**Serum proteins in male DBA/2 mice with Plasmodium berghei ANKA malaria-associated ARDS at 7 and 9 days after infection (TCA/acetone-precipitated serum)**

Male DBA/2 mice infected with Plasmodium berghei ANKA can develop acute respiratory distress syndrome, a frequently fatal lung complication of severe malaria. Serum was collected from uninfected mice and from infected mice diagnosed with ARDS on day 7 or day 9. Proteins were then precipitated with trichloroacetic acid in acetone, a step used to reduce albumin.

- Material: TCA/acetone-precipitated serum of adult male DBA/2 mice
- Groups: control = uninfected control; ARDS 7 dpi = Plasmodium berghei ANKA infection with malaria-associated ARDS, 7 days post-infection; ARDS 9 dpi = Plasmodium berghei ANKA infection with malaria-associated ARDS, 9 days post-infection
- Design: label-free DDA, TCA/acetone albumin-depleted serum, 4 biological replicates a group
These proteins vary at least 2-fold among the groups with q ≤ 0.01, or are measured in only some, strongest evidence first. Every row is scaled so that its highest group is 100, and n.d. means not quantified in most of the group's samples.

- Saa2	control = <1, ARDS 7 dpi = 100, ARDS 9 dpi = 24
- Orm2	control = <1, ARDS 7 dpi = 100, ARDS 9 dpi = 62
- Saa1	control = <1, ARDS 7 dpi = 100, ARDS 9 dpi = 47
- P01750, Ig heavy chain V region 102	control = 1, ARDS 7 dpi = 14, ARDS 9 dpi = 100
- Lifr	control = 100, ARDS 7 dpi = 10, ARDS 9 dpi = 4
- P01665, Ig kappa chain V-III region PC 7043	control = 3, ARDS 7 dpi = 23, ARDS 9 dpi = 100
- P01663, Ig kappa chain V-III region PC 4050	control = 3, ARDS 7 dpi = 20, ARDS 9 dpi = 100
- P01660, Ig kappa chain V-III region PC 3741/TEPC 111	control = 2, ARDS 7 dpi = 37, ARDS 9 dpi = 100
- P18528, Ig heavy chain V region 6.96	control = 4, ARDS 7 dpi = 12, ARDS 9 dpi = 100
- P01671, Ig kappa chain V-III region PC 7175	control = 5, ARDS 7 dpi = 35, ARDS 9 dpi = 100
- Ighg2a	control = 6, ARDS 7 dpi = 27, ARDS 9 dpi = 100
- Hp	control = 100, ARDS 7 dpi = 7, ARDS 9 dpi = 6
- Proz	control = 100, ARDS 7 dpi = 9, ARDS 9 dpi = 4
- Mup2	control = 100, ARDS 7 dpi = 4, ARDS 9 dpi = 3
- Ighg2b	control = 6, ARDS 7 dpi = 36, ARDS 9 dpi = 100
- Ldha	control = 5, ARDS 7 dpi = 100, ARDS 9 dpi = 74
- Apoc2	control = 100, ARDS 7 dpi = 8, ARDS 9 dpi = 14
- Mup17	control = 100, ARDS 7 dpi = 11, ARDS 9 dpi = 2
- P01644, Ig kappa chain V-V region HP R16.7	control = 5, ARDS 7 dpi = 27, ARDS 9 dpi = 100
- H2-Q8	control = 7, ARDS 7 dpi = 60, ARDS 9 dpi = 100
- H2-L	control = 7, ARDS 7 dpi = 87, ARDS 9 dpi = 100
- Actb	control = 9, ARDS 7 dpi = 100, ARDS 9 dpi = 76
- Pla2g7	control = 11, ARDS 7 dpi = 55, ARDS 9 dpi = 100
- H2-D1	control = 11, ARDS 7 dpi = 100, ARDS 9 dpi = 78
- P18524, Ig heavy chain V region RF	control = 5, ARDS 7 dpi = 19, ARDS 9 dpi = 100
- Lap3	control = 9, ARDS 7 dpi = 100, ARDS 9 dpi = 58
- Ctss	control = 10, ARDS 7 dpi = 100, ARDS 9 dpi = 88
- Eno1	control = 7, ARDS 7 dpi = 100, ARDS 9 dpi = 39
- H2-K1	control = 11, ARDS 7 dpi = 57, ARDS 9 dpi = 100
- Serpina3n	control = 16, ARDS 7 dpi = 100, ARDS 9 dpi = 75
- Igfals	control = 100, ARDS 7 dpi = 8, ARDS 9 dpi = 12
- Lbp	control = 13, ARDS 7 dpi = 93, ARDS 9 dpi = 100
- Orm1	control = 18, ARDS 7 dpi = 100, ARDS 9 dpi = 73
- Fbln1	control = 100, ARDS 7 dpi = 30, ARDS 9 dpi = 17
- Igkv12-41	control = 15, ARDS 7 dpi = 33, ARDS 9 dpi = 100
- Pkm	control = 12, ARDS 7 dpi = 100, ARDS 9 dpi = 64
- Hspa8	control = 7, ARDS 7 dpi = 100, ARDS 9 dpi = 91
- Igkc	control = 23, ARDS 7 dpi = 30, ARDS 9 dpi = 100
- P06330, Ig heavy chain V region AC38 205.12	control = 11, ARDS 7 dpi = 20, ARDS 9 dpi = 100
- F10	control = 100, ARDS 7 dpi = 23, ARDS 9 dpi = 22
- Apcs	control = 20, ARDS 7 dpi = 100, ARDS 9 dpi = 82
- Cfp	control = 100, ARDS 7 dpi = 23, ARDS 9 dpi = 20
- C9	control = 100, ARDS 7 dpi = 59, ARDS 9 dpi = 26
- Tpi1	control = 7, ARDS 7 dpi = 100, ARDS 9 dpi = 19
- Nme2	control = 12, ARDS 7 dpi = 100, ARDS 9 dpi = 90
- Psma6	control = 18, ARDS 7 dpi = 68, ARDS 9 dpi = 100
- Mbl2	control = 100, ARDS 7 dpi = 16, ARDS 9 dpi = 18
- Ca2	control = 9, ARDS 7 dpi = 60, ARDS 9 dpi = 100
- Fcn1	control = 100, ARDS 7 dpi = 19, ARDS 9 dpi = 19
- P03987, Ig gamma-3 chain C region	control = 13, ARDS 7 dpi = 52, ARDS 9 dpi = 100
- C1qb	control = 100, ARDS 7 dpi = 17, ARDS 9 dpi = 21
- Ces1c	control = 100, ARDS 7 dpi = 38, ARDS 9 dpi = 25
- Apoa2	control = 100, ARDS 7 dpi = 38, ARDS 9 dpi = 16
- C8b	control = 100, ARDS 7 dpi = 32, ARDS 9 dpi = 28
- P01636, Ig kappa chain V-V region MOPC 149	control = 10, ARDS 7 dpi = 35, ARDS 9 dpi = 100
- Pon1	control = 100, ARDS 7 dpi = 21, ARDS 9 dpi = 39
- Klkb1	control = 100, ARDS 7 dpi = 28, ARDS 9 dpi = 34
- Cat	control = 14, ARDS 7 dpi = 52, ARDS 9 dpi = 100
- Igkv5-48	control = 20, ARDS 7 dpi = 34, ARDS 9 dpi = 100
- P01638, Ig kappa chain V-V region L6	control = 15, ARDS 7 dpi = 30, ARDS 9 dpi = 100
- H2-Q10	control = 100, ARDS 7 dpi = 40, ARDS 9 dpi = 30
- C8g	control = 100, ARDS 7 dpi = 34, ARDS 9 dpi = 31
- Apoc3	control = 100, ARDS 7 dpi = 25, ARDS 9 dpi = 27
- C1qa	control = 100, ARDS 7 dpi = 20, ARDS 9 dpi = 21
- P01654, Ig kappa chain V-III region PC 2880/PC 1229	control = 11, ARDS 7 dpi = 38, ARDS 9 dpi = 100
- Cp	control = 34, ARDS 7 dpi = 100, ARDS 9 dpi = 99
- Lcn2	control = n.d., ARDS 7 dpi = 100, ARDS 9 dpi = 14
- Itih3	control = 35, ARDS 7 dpi = 95, ARDS 9 dpi = 100
- Il1rap	control = 100, ARDS 7 dpi = 33, ARDS 9 dpi = 28
- Igkv9-120	control = 17, ARDS 7 dpi = 31, ARDS 9 dpi = 100
- P01797, Ig heavy chain V-III region U61	control = 78, ARDS 7 dpi = 10, ARDS 9 dpi = 100
- Hpx	control = 34, ARDS 7 dpi = 100, ARDS 9 dpi = 84
- Cfd	control = 100, ARDS 7 dpi = 88, ARDS 9 dpi = 23
- Serpina1a	control = 100, ARDS 7 dpi = 50, ARDS 9 dpi = 34
- Psma5	control = 24, ARDS 7 dpi = 73, ARDS 9 dpi = 100
- Cpn1	control = 100, ARDS 7 dpi = 32, ARDS 9 dpi = 31
- P01786, Ig heavy chain V region MOPC 47A	control = 29, ARDS 7 dpi = 27, ARDS 9 dpi = 100
- P01631, Ig kappa chain V-II region 26-10	control = 30, ARDS 7 dpi = 71, ARDS 9 dpi = 100
- Sell	control = 13, ARDS 7 dpi = 100, ARDS 9 dpi = 42
- C8a	control = 100, ARDS 7 dpi = 46, ARDS 9 dpi = 29
- Serpina6	control = 100, ARDS 7 dpi = 13, ARDS 9 dpi = 21
- Gsn	control = 100, ARDS 7 dpi = 32, ARDS 9 dpi = 28
- Gp1ba	control = 100, ARDS 7 dpi = 21, ARDS 9 dpi = 38
- Mbl1	control = 100, ARDS 7 dpi = 42, ARDS 9 dpi = 30
- Lcp1	control = 23, ARDS 7 dpi = 100, ARDS 9 dpi = 40
- C1s1	control = 100, ARDS 7 dpi = 66, ARDS 9 dpi = 26
- Cpn2	control = 100, ARDS 7 dpi = 39, ARDS 9 dpi = 37
- Mug1	control = 100, ARDS 7 dpi = 42, ARDS 9 dpi = 48
- Aldoa	control = 17, ARDS 7 dpi = 100, ARDS 9 dpi = 32
- P10404, MLV-related proviral Env polyprotein	control = 25, ARDS 7 dpi = 100, ARDS 9 dpi = 23
- Afm	control = 100, ARDS 7 dpi = 40, ARDS 9 dpi = 24
- Sod3	control = 100, ARDS 7 dpi = 29, ARDS 9 dpi = 25
- Mmrn1	control = 100, ARDS 7 dpi = 16, ARDS 9 dpi = 24
- Ambp	control = 36, ARDS 7 dpi = 86, ARDS 9 dpi = 100
- Ttr	control = 100, ARDS 7 dpi = 50, ARDS 9 dpi = 41
- Serpinc1	control = 100, ARDS 7 dpi = 44, ARDS 9 dpi = 44
- Adipoq	control = 100, ARDS 7 dpi = 20, ARDS 9 dpi = 37
- Psmb4	control = 20, ARDS 7 dpi = 47, ARDS 9 dpi = 100
- Psma1	control = 19, ARDS 7 dpi = 49, ARDS 9 dpi = 100
- Apoc4	control = 100, ARDS 7 dpi = 26, ARDS 9 dpi = 37
- Gapdh	control = 18, ARDS 7 dpi = 100, ARDS 9 dpi = 36
- Serpina3m	control = 40, ARDS 7 dpi = 100, ARDS 9 dpi = 100
- Hspa5	control = 30, ARDS 7 dpi = 76, ARDS 9 dpi = 100
- Tkt	control = n.d., ARDS 7 dpi = 100, ARDS 9 dpi = 27
- Hgfac	control = 100, ARDS 7 dpi = 49, ARDS 9 dpi = 41
- P01807, Ig heavy chain V region X44	control = 55, ARDS 7 dpi = 39, ARDS 9 dpi = 100
- Egfr	control = 100, ARDS 7 dpi = 60, ARDS 9 dpi = 43
- P01878, Ig alpha chain C region	control = 33, ARDS 7 dpi = 100, ARDS 9 dpi = 52
- Tgfbi	control = 34, ARDS 7 dpi = 65, ARDS 9 dpi = 100
- Efemp1	control = 100, ARDS 7 dpi = 63, ARDS 9 dpi = 35
- Ighg1	control = 39, ARDS 7 dpi = 37, ARDS 9 dpi = 100
- C1ra	control = 100, ARDS 7 dpi = 76, ARDS 9 dpi = 38
- P01657, Ig kappa chain V-III region PC 2413	control = 33, ARDS 7 dpi = 60, ARDS 9 dpi = 100
- Grn	control = 34, ARDS 7 dpi = 100, ARDS 9 dpi = 50
- Selenop	control = 100, ARDS 7 dpi = 35, ARDS 9 dpi = 38
- P01630, Ig kappa chain V-II region 7S34.1	control = 41, ARDS 7 dpi = 55, ARDS 9 dpi = 100
- Apoa1	control = 100, ARDS 7 dpi = 48, ARDS 9 dpi = 73
- Spp2	control = 100, ARDS 7 dpi = 47, ARDS 9 dpi = 56
- Pltp	control = 100, ARDS 7 dpi = 41, ARDS 9 dpi = 60
- P01843, Ig lambda-1 chain C region	control = 52, ARDS 7 dpi = 38, ARDS 9 dpi = 100
- B2m	control = 100, ARDS 7 dpi = 48, ARDS 9 dpi = 61
- Vcam1	control = 100, ARDS 7 dpi = 50, ARDS 9 dpi = 52

Serum amyloid A-1 and A-2, alpha-1-acid glycoprotein 2 and serine protease inhibitor A3N rise in infected mice, mostly at day 7. Haptoglobin, protein Z, paraoxonase-1 and transthyretin are highest in uninfected mice. Intracellular proteins such as alpha-enolase, lactate dehydrogenase A and cathepsin S, along with MHC class I heavy chains, appear at higher levels after infection, consistent with cell damage and immune activation, and most immunoglobulin G and kappa chains peak at day 9.